**Anionic metabolites in cecal contents of germ-free and 14-strain gnotobiotic mice on fiber-free or fiber-rich diets**

Germ-free BALB/c mice either stayed microbe-free or were colonized with a defined community of 14 human gut bacterial strains. They were fed a fiber-free or a fiber-rich diet for 40 days, and their cecal contents were freeze-dried and analysed by capillary electrophoresis–mass spectrometry in negative ion mode. Fermentation of fiber and of host mucus by gut bacteria produces organic acids such as short-chain fatty acids and succinate.

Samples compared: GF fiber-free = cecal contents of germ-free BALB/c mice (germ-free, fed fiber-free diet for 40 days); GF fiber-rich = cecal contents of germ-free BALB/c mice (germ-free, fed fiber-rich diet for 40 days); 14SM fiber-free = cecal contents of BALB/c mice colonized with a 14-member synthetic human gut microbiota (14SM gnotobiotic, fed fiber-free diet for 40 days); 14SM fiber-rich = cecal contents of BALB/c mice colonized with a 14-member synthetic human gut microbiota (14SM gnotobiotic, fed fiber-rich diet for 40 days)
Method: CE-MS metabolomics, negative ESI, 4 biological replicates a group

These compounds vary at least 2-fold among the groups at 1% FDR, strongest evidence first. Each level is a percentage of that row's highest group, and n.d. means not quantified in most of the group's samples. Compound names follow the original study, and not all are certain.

metabolite	GF fiber-free	GF fiber-rich	14SM fiber-free	14SM fiber-rich
Succinic acid	<1	<1	11	100
S-Sulfocysteine	100	18	5	<1
Glucuronic acid	100	20	2	1
N-Acetylneuraminic acid	100	12	4	2
Propionic acid	2	2	99	100
N-Acetylglutamic acid	3	7	64	100
Gluconic acid	16	100	5	9
Isethionic acid	100	77	4	4
Malic acid	4	9	40	100
Malonic acid	6	36	23	100
3-Hydroxybutyric acid	35	6	100	33
2-Hydroxyglutaric acid	11	14	34	100
Pantothenic acid	29	19	100	85
N-Formylmethionine	25	21	96	100
Citric acid	7	100	25	97
AMP	7	30	27	100
N-Acetylleucine	30	30	100	98
Fumaric acid	29	17	100	65
UMP	16	31	93	100
4-Pyridoxic acid	20	31	27	100
Taurocholic acid	100	16	73	16
Indolelactic acid	24	26	25	100
Citraconic acid	60	33	24	100
N-Acetylmethionine	72	62	100	33
Allantoic acid	34	100	41	75
Decanoic acid	42	38	100	30
N-Acetylglucosamine 1-phosphate	30	44	100	95
Threonic acid	89	49	91	100
Glycolic acid	45	61	100	63

The fermentation products succinic acid and propionic acid are found almost only in colonized mice. In contrast, N-acetylneuraminic acid (sialic acid from mucus glycans) and glucuronic acid peak in germ-free mice on the fiber-free diet, which fits the absence of bacteria that release and use these sugars. Taurocholic acid, a conjugated bile acid, is highest in the two fiber-free groups.